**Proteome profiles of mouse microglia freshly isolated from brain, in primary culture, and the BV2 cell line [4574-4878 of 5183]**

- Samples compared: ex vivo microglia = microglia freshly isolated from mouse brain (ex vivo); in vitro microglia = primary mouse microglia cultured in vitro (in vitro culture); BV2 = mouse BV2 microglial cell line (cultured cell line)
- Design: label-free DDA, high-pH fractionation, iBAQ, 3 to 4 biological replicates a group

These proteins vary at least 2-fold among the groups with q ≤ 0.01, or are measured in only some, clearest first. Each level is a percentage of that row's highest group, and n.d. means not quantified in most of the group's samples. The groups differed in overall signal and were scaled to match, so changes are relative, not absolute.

| symbol | name | ex vivo microglia | in vitro microglia | BV2 |
| --- | --- | --- | --- | --- |
| Srd5a3 | Polyprenal reductase | 100 | 72 | 28 |
| Rab5c | Ras-related protein Rab-5C | 71 | 100 | 44 |
| Aldh7a1 | Alpha-aminoadipic semialdehyde dehydrogenase | 100 | 78 | 44 |
| Prkrip1 | PRKR-interacting protein 1 | 100 | 29 | 57 |
| Slc39a10 | Zinc transporter ZIP10 | n.d. | 28 | 100 |
| Chd1l | Chromodomain-helicase-DNA-binding protein 1-like | 100 | n.d. | 49 |
| Stk11ip | Serine/threonine-protein kinase 11-interacting protein | 100 | 34 | 71 |
| Isca2 | Iron-sulfur cluster assembly 2 homolog, mitochondrial | 29 | 38 | 100 |
| Lrrc14 | Leucine-rich repeat-containing protein 14 | 100 | 28 | 55 |
| Mcmbp | Mini-chromosome maintenance complex-binding protein | 84 | 36 | 100 |
| Nme1 | Nucleoside diphosphate kinase A | 46 | 100 | 88 |
| Ppp1r9a | Neurabin-1 | 100 | 29 | n.d. |
| Cc2d1a | Coiled-coil and C2 domain-containing protein 1A | 39 | 100 | 87 |
| Tbcd | Tubulin-specific chaperone D | 44 | 100 | 88 |
| Mob3a | MOB kinase activator 3A | 100 | 41 | 30 |
| Uxs1 | UDP-glucuronic acid decarboxylase 1 | 35 | 42 | 100 |
| Smap1 | Stromal membrane-associated protein 1 | 54 | 100 | 45 |
| Cdc23 | Cell division cycle protein 23 homolog | 100 | 36 | 36 |
| Epha2 | Ephrin type-A receptor 2 | 56 | 100 | 31 |
| Flot2 | Flotillin-2 | 32 | 100 | 57 |
| Fam91a1 | Protein FAM91A1 | 95 | 100 | 42 |
| Ndufb9 | NADH dehydrogenase [ubiquinone] 1 beta subcomplex subunit 9 | 49 | 40 | 100 |
| Tyw3 | tRNA wybutosine-synthesizing protein 3 homolog | 38 | n.d. | 100 |
| Kctd10 | BTB/POZ domain-containing adapter for CUL3-mediated RhoA degradation protein 3 | 100 | 90 | 28 |
| Vps35l | VPS35 endosomal protein-sorting factor-like | 44 | 100 | 66 |
| Grk2 | Beta-adrenergic receptor kinase 1 | 43 | 100 | 74 |
| Scfd2 | Sec1 family domain-containing protein 2 | 34 | 39 | 100 |
| Tatdn1 | Deoxyribonuclease TATDN1 | 90 | 34 | 100 |
| Bccip | BRCA2 and CDKN1A-interacting protein | 56 | 32 | 100 |
| Dkc1 | H/ACA ribonucleoprotein complex subunit DKC1 | 100 | 43 | 56 |
| Atad1 | Outer mitochondrial transmembrane helix translocase | 44 | 43 | 100 |
| Trappc3 | Trafficking protein particle complex subunit 3 | 61 | 39 | 100 |
| Ppp1r21 | Protein phosphatase 1 regulatory subunit 21 | 100 | 78 | 47 |
| Prag1 | Inactive tyrosine-protein kinase PRAG1 | 29 | 100 | 88 |
| Swap70 | Switch-associated protein 70 | 52 | 100 | 43 |
| Ube2e1 | Ubiquitin-conjugating enzyme E2 E1 | 42 | 31 | 100 |
| Atad3a | ATPase family AAA domain-containing protein 3A | 34 | 48 | 100 |
| Mfn2 | Mitofusin-2 | 69 | 38 | 100 |
| Cstf2t | Cleavage stimulation factor subunit 2 tau variant | 100 | 31 | n.d. |
| Phkb | Phosphorylase b kinase regulatory subunit beta | 100 | 88 | 38 |
| Zkscan1 | Zinc finger protein with KRAB and SCAN domains 1 | 100 | n.d. | 31 |
| Asb3 | Ankyrin repeat and SOCS box protein 3 | 100 | 33 | 31 |
| Tex264 | Testis-expressed protein 264 homolog | 38 | 86 | 100 |
| Cyb5r1 | NADH-cytochrome b5 reductase 1 | 44 | 100 | 45 |
| Bpnt1 | 3'(2'),5'-bisphosphate nucleotidase 1 | 100 | 50 | 47 |
| Gatb | Glutamyl-tRNA(Gln) amidotransferase subunit B, mitochondrial | 35 | 29 | 100 |
| Rad51 | DNA repair protein RAD51 homolog 1 | 100 | n.d. | 30 |
| Acot11 | Acyl-coenzyme A thioesterase 11 | 100 | 31 | n.d. |
| Vkorc1l1 | Vitamin K epoxide reductase complex subunit 1-like protein 1 | 29 | 100 | 69 |
| Cyp27a1 | Sterol 26-hydroxylase, mitochondrial | 40 | n.d. | 100 |
| Retreg2 | Reticulophagy regulator 2 | 40 | 88 | 100 |
| Skic8 | Superkiller complex protein 8 | 55 | 30 | 100 |
| Tnfaip8l2 | Tumor necrosis factor alpha-induced protein 8-like protein 2 | 70 | 100 | 32 |
| Edf1 | Endothelial differentiation-related factor 1 | 100 | 43 | 65 |
| Dnajb4 | DnaJ homolog subfamily B member 4 | 32 | 100 | 45 |
| Dnajc1 | DnaJ homolog subfamily C member 1 | 76 | 100 | 33 |
| Ppcs | Phosphopantothenate--cysteine ligase | 43 | 100 | 99 |
| Ufsp1 | Ufm1-specific protease 1 | 28 | n.d. | 100 |
| Lzic | Protein LZIC | 100 | 47 | 41 |
| Stat5b | Signal transducer and activator of transcription 5B | 100 | 55 | 42 |
| Nfs1 | Cysteine desulfurase | 52 | 40 | 100 |
| Cog7 | Conserved oligomeric Golgi complex subunit 7 | 33 | 52 | 100 |
| Fau | Ubiquitin-like FUBI-ribosomal protein eS30 fusion protein | 47 | 91 | 100 |
| Ambra1 | Activating molecule in BECN1-regulated autophagy protein 1 | 30 | 100 | 53 |
| Comt | Catechol O-methyltransferase | 100 | 49 | 39 |
| Tmem35b | Transmembrane protein 35B | 32 | 47 | 100 |
| H1-1 | Histone H1.1 | 100 | 41 | n.d. |
| Ap4s1 | AP-4 complex subunit sigma-1 | 100 | 68 | 33 |
| Gsdmd | Gasdermin-D | 98 | 100 | 43 |
| Ilvbl | 2-hydroxyacyl-CoA lyase 2 | 38 | 100 | 63 |
| Xpot | Exportin-T | 69 | 34 | 100 |
| Znhit3 | Zinc finger HIT domain-containing protein 3 | 36 | n.d. | 100 |
| Vcl | Vinculin | 44 | 100 | 48 |
| Cc2d1b | Coiled-coil and C2 domain-containing protein 1B | 46 | 91 | 100 |
| Nebl | LIM zinc-binding domain-containing Nebulette | 100 | 30 | n.d. |
| Hdhd5 | Haloacid dehalogenase-like hydrolase domain-containing 5 | 29 | 80 | 100 |
| Anp32b | Acidic leucine-rich nuclear phosphoprotein 32 family member B | 100 | 46 | 53 |
| Hspg2 | Basement membrane-specific heparan sulfate proteoglycan core protein | n.d. | 100 | 45 |
| Lrch3 | DISP complex protein LRCH3 | 40 | 100 | 45 |
| Stam | Signal transducing adapter molecule 1 | 42 | 100 | 47 |
| Sec14l2 | SEC14-like protein 2 | 100 | 37 | 46 |
| Ppp1r9b | Neurabin-2 | 43 | 100 | 49 |
| Coro1b | Coronin-1B | 95 | 100 | 48 |
| Exosc4 | Exosome complex component RRP41 | 100 | 42 | 48 |
| Slc25a36 | Solute carrier family 25 member 36 | 100 | 35 | 51 |
| Mtres1 | Mitochondrial transcription rescue factor 1 | 56 | 41 | 100 |
| Atp13a1 | Endoplasmic reticulum transmembrane helix translocase | 82 | 100 | 49 |
| Eif4b | Eukaryotic translation initiation factor 4B | 40 | 64 | 100 |
| Ctbs | Di-N-acetylchitobiase | 39 | 100 | 46 |
| Slc44a2 | Choline transporter-like protein 2 | 100 | 73 | 35 |
| Sipa1 | Signal-induced proliferation-associated protein 1 | 100 | 82 | 37 |
| Vps18 | Vacuolar protein sorting-associated protein 18 homolog | 40 | 100 | 65 |
| Macf1 | Microtubule-actin cross-linking factor 1, isoforms 1/2/3/4 | 82 | 100 | 47 |
| Rit1 | GTP-binding protein Rit1 | 65 | 100 | 30 |
| Vps16 | Vacuolar protein sorting-associated protein 16 homolog | 45 | 100 | 93 |
| Sptlc1 | Serine palmitoyltransferase 1 | 41 | 67 | 100 |
| Vps26b | Vacuolar protein sorting-associated protein 26B | 46 | 100 | 54 |
| Rab22a | Ras-related protein Rab-22A | 39 | 98 | 100 |
| Spop | Speckle-type POZ protein | 100 | n.d. | 28 |
| Ferry3 | FERRY endosomal RAB5 effector complex subunit 3 | 100 | 52 | 38 |
| Ube2z | Ubiquitin-conjugating enzyme E2 Z | 91 | 100 | 48 |
| Ccdc6 | Coiled-coil domain-containing protein 6 | 94 | 100 | 34 |
| Eif4e | Eukaryotic translation initiation factor 4E | 41 | 58 | 100 |
| Alkbh5 | RNA demethylase ALKBH5 | 100 | 37 | 51 |
| Rimoc1 | RAB7A-interacting MON1-CCZ1 complex subunit 1 | 91 | 36 | 100 |
| Eif2b3 | Translation initiation factor eIF2B subunit gamma | 32 | 38 | 100 |
| Sugt1 | Protein SGT1 homolog | 46 | 49 | 100 |
| Me2 | NAD-dependent malic enzyme, mitochondrial | 46 | 57 | 100 |
| Man1a1 | Mannosyl-oligosaccharide 1,2-alpha-mannosidase IA | 100 | 42 | 32 |
| Paat | ATPase PAAT | n.d. | 32 | 100 |
| Armcx3 | Armadillo repeat-containing X-linked protein 3 | 30 | 100 | 91 |
| Mtx2 | Metaxin-2 | 64 | 33 | 100 |
| Ptpa | Serine/threonine-protein phosphatase 2A activator | 100 | 78 | 41 |
| Eif4a2 | Eukaryotic initiation factor 4A-II | 32 | 100 | 67 |
| Vcpip1 | Deubiquitinating protein VCPIP1 | 42 | 80 | 100 |
| Ap1g2 | AP-1 complex subunit gamma-like 2 | 30 | 86 | 100 |
| Ipo8 | Importin-8 | 100 | 65 | 38 |
| Exoc8 | Exocyst complex component 8 | 46 | 100 | 50 |
| Rps5 | Small ribosomal subunit protein uS7 | 62 | 44 | 100 |
| Clptm1 | Putative lipid scramblase CLPTM1 | 54 | 100 | 45 |
| Wdr13 | WD repeat-containing protein 13 | 100 | 94 | 38 |
| Nucb1 | Nucleobindin-1 | 100 | 93 | 48 |
| Ppp6c | Serine/threonine-protein phosphatase 6 catalytic subunit | 84 | 100 | 49 |
| C4b | Complement C4-B | 100 | 38 | n.d. |
| Dctn1 | Dynactin subunit 1 | 45 | 100 | 52 |
| Camk1 | Calcium/calmodulin-dependent protein kinase type 1 | 100 | 96 | 50 |
| Dtnbp1 | Dysbindin | 29 | 100 | 30 |
| Edem1 | ER degradation-enhancing alpha-mannosidase-like protein 1 | 31 | 100 | 100 |
| Drg2 | Developmentally-regulated GTP-binding protein 2 | 45 | 87 | 100 |
| Camsap1 | Calmodulin-regulated spectrin-associated protein 1 | 34 | 52 | 100 |
| Eif4g2 | Eukaryotic translation initiation factor 4 gamma 2 | 47 | 65 | 100 |
| Cfl2 | Cofilin-2 | 58 | 100 | 30 |
| Set | Protein SET | 100 | 42 | 83 |
| Ythdf1 | YTH domain-containing family protein 1 | 40 | 60 | 100 |
| Nubp1 | Cytosolic Fe-S cluster assembly factor NUBP1 | 59 | 36 | 100 |
| Gbp6 | Guanylate-binding protein 6 | 35 | 100 | n.d. |
| Arsg | Arylsulfatase G | 100 | 85 | 36 |
| Ddah1 | N(G),N(G)-dimethylarginine dimethylaminohydrolase 1 | 36 | 39 | 100 |
| Prkaa1 | 5'-AMP-activated protein kinase catalytic subunit alpha-1 | 59 | 100 | 36 |
| Rps13 | Small ribosomal subunit protein uS15 | 50 | 100 | 87 |
| Pum1 | Pumilio homolog 1 | 100 | 56 | 41 |
| Trappc11 | Trafficking protein particle complex subunit 11 | 35 | 100 | 48 |
| Rnf7 | RING-box protein 2 | 100 | 30 | 55 |
| Nt5c2 | Cytosolic purine 5'-nucleotidase | 41 | 100 | 60 |
| Pabpc4 | Polyadenylate-binding protein | 46 | 42 | 100 |
| Lancl1 | Glutathione S-transferase LANCL1 | 73 | 43 | 100 |
| Cat | Catalase | 54 | 100 | 47 |
| Arfgef1 | Brefeldin A-inhibited guanine nucleotide-exchange protein 1 | 37 | 100 | 84 |
| Adat2 | tRNA-specific adenosine deaminase 2 | 35 | n.d. | 100 |
| Vamp4 | Vesicle-associated membrane protein 4 | 39 | 74 | 100 |
| Eci1 | Enoyl-CoA delta isomerase 1, mitochondrial | 100 | 99 | 50 |
| Madd | MAP kinase-activating death domain protein | 31 | 61 | 100 |
| Elp3 | Elongator complex protein 3 | 35 | 40 | 100 |
| M6pr | Cation-dependent mannose-6-phosphate receptor | 46 | 100 | 71 |
| Spcs2 | Signal peptidase complex subunit 2 | 100 | 81 | 41 |
| Cope | Coatomer subunit epsilon | 31 | 36 | 100 |
| Ahcyl2 | Putative adenosylhomocysteinase 3 | 44 | 75 | 100 |
| Lrrfip2 | Leucine-rich repeat flightless-interacting protein 2 | 40 | 100 | 40 |
| Galnt2 | Polypeptide N-acetylgalactosaminyltransferase 2 | 100 | 88 | 44 |
| Wdfy2 | WD repeat and FYVE domain-containing protein 2 | 77 | 34 | 100 |
| Nub1 | NEDD8 ultimate buster 1 | 47 | 54 | 100 |
| Cdc37 | Hsp90 co-chaperone Cdc37 | 48 | 100 | 97 |
| Urod | Uroporphyrinogen decarboxylase | 47 | 97 | 100 |
| Nme2 | Nucleoside diphosphate kinase B | 45 | 100 | 86 |
| Thumpd3 | tRNA (guanine(6)-N(2))-methyltransferase THUMP3 | 100 | 48 | 94 |
| Gbe1 | 1,4-alpha-glucan-branching enzyme | 61 | 100 | 42 |
| Trappc10 | Trafficking protein particle complex subunit 10 | 65 | 100 | 35 |
| Ppip5k2 | Inositol hexakisphosphate and diphosphoinositol-pentakisphosphate kinase 2 | 33 | 59 | 100 |
| Acad10 | Acyl-CoA dehydrogenase family member 10 | 77 | 100 | 34 |
| Naa15 | N-alpha-acetyltransferase 15, NatA auxiliary subunit | 46 | 77 | 100 |
| Acyp2 | Acylphosphatase-2 | 36 | 100 | n.d. |
| Dhrs4 | Dehydrogenase/reductase SDR family member 4 | 100 | 65 | 42 |
| Mthfs | 5-formyltetrahydrofolate cyclo-ligase | 43 | 100 | 30 |
| Rbpj | Recombining binding protein suppressor of hairless | 100 | 44 | 84 |
| Nmi | N-myc-interactor | 92 | 100 | 38 |
| Las1l | Ribosomal biogenesis protein LAS1L | 92 | 45 | 100 |
| Uckl1 | Uridine-cytidine kinase-like 1 | 86 | 100 | 43 |
| Txn | Thioredoxin | 44 | 100 | 94 |
| Tra2a | Transformer-2 protein homolog alpha | 100 | 39 | 57 |
| Ndufv1 | NADH dehydrogenase [ubiquinone] flavoprotein 1, mitochondrial | 66 | 42 | 100 |
| Pelo | Protein pelota homolog | 59 | 31 | 100 |
| Dlat | Dihydrolipoyllysine-residue acetyltransferase component of pyruvate dehydrogenase complex, mitochondrial | 47 | 83 | 100 |
| Man1b1 | Endoplasmic reticulum mannosyl-oligosaccharide 1,2-alpha-mannosidase | 78 | 34 | 100 |
| Abraxas2 | BRISC complex subunit Abraxas 2 | 65 | 100 | 44 |
| Pik3r6 | Phosphoinositide 3-kinase regulatory subunit 6 | 100 | 59 | 32 |
| Reep4 | Receptor expression-enhancing protein 4 | 33 | 43 | 100 |
| Utrn | Utrophin | 35 | 100 | 56 |
| Spidr | DNA repair-scaffolding protein | 100 | n.d. | 34 |
| Rab29 | Ras-related protein Rab-7L1 | 77 | 100 | 40 |
| Adat1 | tRNA-specific adenosine deaminase 1 | 38 | n.d. | 100 |
| Ufd1 | Ubiquitin recognition factor in ER-associated degradation protein 1 | 43 | 100 | 42 |
| Mrto4 | mRNA turnover protein 4 homolog | 72 | 40 | 100 |
| Sec22b | Vesicle-trafficking protein SEC22b | 100 | 88 | 44 |
| Rab31 | Ras-related protein Rab-31 | 46 | 100 | 43 |
| Rras2 | Ras-related protein R-Ras2 | 100 | 68 | 32 |
| Wnk1 | Serine/threonine-protein kinase WNK1 | 100 | 47 | 68 |
| Cebpzos | Protein CEBPZOS | 33 | n.d. | 100 |
| Afap1 | Actin filament-associated protein 1 | n.d. | 33 | 100 |
| S100a9 | Protein S100-A9 | 28 | 100 | n.d. |
| Exoc7 | Exocyst complex component 7 | 43 | 100 | 67 |
| Twsg1 | Twisted gastrulation protein homolog 1 | n.d. | 33 | 100 |
| Arfgap2 | ADP-ribosylation factor GTPase-activating protein 2 | 41 | 100 | 82 |
| Zbtb40 | Zinc finger and BTB domain containing 40 | 100 | n.d. | 33 |
| Cdk6 | Cyclin-dependent kinase 6 | 85 | 45 | 100 |
| Nt5c | 5'(3')-deoxyribonucleotidase, cytosolic type | 66 | 100 | 48 |
| Ntan1 | Protein N-terminal asparagine amidohydrolase | 37 | 50 | 100 |
| Pou2f2 | POU domain, class 2, transcription factor 2 | 100 | 39 | n.d. |
| Borcs6 | BLOC-1-related complex subunit 6 | 100 | 62 | 39 |
| Hsd17b8 | (3R)-3-hydroxyacyl-CoA dehydrogenase | 100 | 69 | 37 |
| Tor1aip2 | Torsin-1A-interacting protein 2 | 41 | 100 | 63 |
| Ndufs8 | NADH dehydrogenase [ubiquinone] iron-sulfur protein 8, mitochondrial | 52 | 36 | 100 |
| Pcbp2 | Poly(rC)-binding protein 2 | 100 | 46 | 69 |
| Plod2 | Procollagen-lysine,2-oxoglutarate 5-dioxygenase 2 | n.d. | 100 | 35 |
| Folr1 | Folate receptor alpha | 100 | 32 | n.d. |
| Npepl1 | Probable aminopeptidase NPEPL1 | 100 | 56 | 43 |
| Wdr41 | WD repeat-containing protein 41 | 39 | 60 | 100 |
| Ostc | Oligosaccharyltransferase complex subunit OSTC | 46 | 100 | 34 |
| Rfxap | Regulatory factor X-associated protein | 100 | n.d. | 32 |
| Stx2 | Syntaxin-2 | 44 | 100 | 37 |
| Tmem33 | Transmembrane protein 33 | 88 | 100 | 44 |
| Trim12a | Tripartite motif-containing protein 12A | 53 | 100 | 33 |
| Gbf1 | Golgi-specific brefeldin A-resistance guanine nucleotide exchange factor 1 | 100 | 42 | 55 |
| Septin3 | Neuronal-specific septin-3 | 32 | n.d. | 100 |
| Stx6 | Syntaxin-6 | 39 | 100 | 48 |
| Atp13a2 | Polyamine-transporting ATPase 13A2 | 35 | 98 | 100 |
| Sh2b1 | SH2B adapter protein 1 | 37 | 100 | 39 |
| Nap1l4 | Nucleosome assembly protein 1-like 4 | 50 | 100 | 78 |
| Stk16 | Serine/threonine-protein kinase 16 | 33 | n.d. | 100 |
| Stmn2 | Stathmin-2 | 39 | n.d. | 100 |
| Rps6kb1 | Ribosomal protein S6 kinase beta-1 | 33 | 46 | 100 |
| Arrdc1 | Arrestin domain-containing protein 1 | 37 | 100 | 53 |
| Sos1 | Son of sevenless homolog 1 | 34 | 52 | 100 |
| Lima1 | LIM domain and actin-binding protein 1 | 44 | 98 | 100 |
| Dlgap4 | Disks large-associated protein 4 | 47 | 89 | 100 |
| Eml3 | Echinoderm microtubule-associated protein-like 3 | 100 | 54 | 47 |
| Cbr1 | Carbonyl reductase [NADPH] 1 | 100 | 75 | 50 |
| Stk38 | Serine/threonine-protein kinase 38 | 43 | 100 | 41 |
| Dnajc25 | DnaJ homolog subfamily C member 25 | 42 | 100 | 43 |
| Cpped1 | Serine/threonine-protein phosphatase CPPED1 | 41 | 43 | 100 |
| Acp1 | Low molecular weight phosphotyrosine protein phosphatase | 39 | 47 | 100 |
| Mtx1 | Metaxin-1 | 38 | 61 | 100 |
| Sun1 | SUN domain-containing protein 1 | 100 | 36 | 57 |
| Rpl15 | Large ribosomal subunit protein eL15 | 35 | 52 | 100 |
| Ccnk | Cyclin-K | 100 | 45 | 50 |
| Q8C3W1 | Uncharacterized protein C1orf198 homolog | 100 | 39 | 40 |
| Vps33a | Vacuolar protein sorting-associated protein 33A | 44 | 100 | 59 |
| Mtch1 | Mitochondrial carrier homolog 1 | 79 | 100 | 48 |
| Sod2 | Superoxide dismutase [Mn], mitochondrial | 49 | 100 | 48 |
| Ppp1cc | Serine/threonine-protein phosphatase PP1-gamma catalytic subunit | 68 | 100 | 48 |
| Anapc7 | Anaphase-promoting complex subunit 7 | 100 | 40 | 42 |
| Rlig1 | RNA ligase 1 | 37 | n.d. | 100 |
| Ppp2r2a | Serine/threonine-protein phosphatase 2A 55 kDa regulatory subunit B alpha isoform | 49 | 88 | 100 |
| Acss1 | Acetyl-coenzyme A synthetase 2-like, mitochondrial | 100 | 46 | n.d. |
| Rps24 | Small ribosomal subunit protein eS24 | 42 | 73 | 100 |
| Polr3gl | DNA-directed RNA polymerase III subunit RPC7-like | 100 | n.d. | 37 |
| Aak1 | AP2-associated protein kinase 1 | 45 | 100 | 55 |
| Akap13 | A-kinase anchor protein 13 | 88 | 100 | 43 |
| Nckap1 | Nck-associated protein 1 | 71 | 100 | 34 |
| Tmem160 | Transmembrane protein 160 | 40 | 100 | 54 |
| Clta | Clathrin light chain A | 78 | 100 | 41 |
| Mon2 | Protein MON2 homolog | 72 | 100 | 44 |
| Sdhc | Succinate dehydrogenase cytochrome b560 subunit, mitochondrial | 39 | 83 | 100 |
| Gcc1 | GRIP and coiled-coil domain-containing protein 1 | 41 | 90 | 100 |
| Pik3cb | Phosphatidylinositol 4,5-bisphosphate 3-kinase catalytic subunit beta isoform | 40 | 100 | 70 |
| Slc25a45 | Solute carrier family 25 member 45 | 100 | 71 | 43 |
| Actr10 | Actin-related protein 10 | 41 | 100 | 49 |
| Strn3 | Striatin-3 | 42 | 100 | 74 |
| Agpat5 | 1-acyl-sn-glycerol-3-phosphate acyltransferase epsilon | 48 | 42 | 100 |
| Dcaf7 | DDB1- and CUL4-associated factor 7 | 100 | 52 | 33 |
| Pank4 | 4'-phosphopantetheine phosphatase | 39 | 68 | 100 |
| Ruvbl2 | RuvB-like 2 | 100 | 42 | 63 |
| Dhcr7 | 7-dehydrocholesterol reductase | 42 | 100 | 87 |
| Pak2 | Serine/threonine-protein kinase PAK 2 | 48 | 100 | 51 |
| Ivns1abp | Influenza virus NS1A-binding protein homolog | 74 | 42 | 100 |
| Rgs2 | Regulator of G-protein signaling 2 | 44 | 100 | n.d. |
| Eif5b | Eukaryotic translation initiation factor 5B | 47 | 92 | 100 |
| Rpa3 | Replication protein A 14 kDa subunit | 33 | n.d. | 100 |
| Vat1l | Synaptic vesicle membrane protein VAT-1 homolog-like | 36 | 100 | n.d. |
| Nup42 | Nucleoporin NUP42 | 100 | n.d. | 41 |
| Tcn2 | Transcobalamin-2 | 100 | 97 | 37 |
| Synpr | Synaptoporin | 36 | n.d. | 100 |
| Rcbtb2 | RCC1 and BTB domain-containing protein 2 | 80 | 100 | 42 |
| Slc30a5 | Proton-coupled zinc antiporter SLC30A5 | 47 | 42 | 100 |
| Adap2 | Arf-GAP with dual PH domain-containing protein 2 | 100 | 43 | n.d. |
| Emc3 | ER membrane protein complex subunit 3 | 48 | 100 | 69 |
| Nol9 | Polynucleotide 5'-hydroxyl-kinase NOL9 | 83 | 45 | 100 |
| Pten | Phosphatidylinositol 3,4,5-trisphosphate 3-phosphatase and dual-specificity protein phosphatase PTEN | 100 | 89 | 38 |
| Eif4a3 | Eukaryotic initiation factor 4A-III | 100 | 55 | 49 |
| Gna11 | Guanine nucleotide-binding protein subunit alpha-11 | 96 | 100 | 35 |
| Gmps | GMP synthase [glutamine-hydrolyzing] | 91 | 50 | 100 |
| Edem3 | ER degradation-enhancing alpha-mannosidase-like protein 3 | 39 | 77 | 100 |
| Idh3a | Isocitrate dehydrogenase [NAD] subunit alpha, mitochondrial | 59 | 45 | 100 |
| Sub1 | Activated RNA polymerase II transcriptional coactivator p15 | 100 | 48 | 43 |
| Serhl | Serine hydrolase-like protein | 36 | 39 | 100 |
| Znf281 | Zinc finger protein 281 | 100 | 40 | 82 |
| Snx6 | Sorting nexin-6 | 48 | 69 | 100 |
| Apip | Methylthioribulose-1-phosphate dehydratase | 100 | 48 | 46 |
| Armc8 | Armadillo repeat-containing protein 8 | 100 | 73 | 44 |
| Carm1 | Histone-arginine methyltransferase CARM1 | 51 | 44 | 100 |
| Coq6 | Ubiquinone biosynthesis monooxygenase COQ6, mitochondrial | 100 | 37 | 68 |
| Cds2 | Phosphatidate cytidylyltransferase 2 | 40 | 100 | 50 |
| Zmpste24 | CAAX prenyl protease 1 homolog | 53 | 100 | 50 |
| Hacd3 | Very-long-chain (3R)-3-hydroxyacyl-CoA dehydratase 3 | 100 | 55 | 44 |
| Snrpd3 | Small nuclear ribonucleoprotein Sm D3 | 100 | 53 | 43 |
| Yju2b | Probable splicing factor YJU2B | 100 | n.d. | 35 |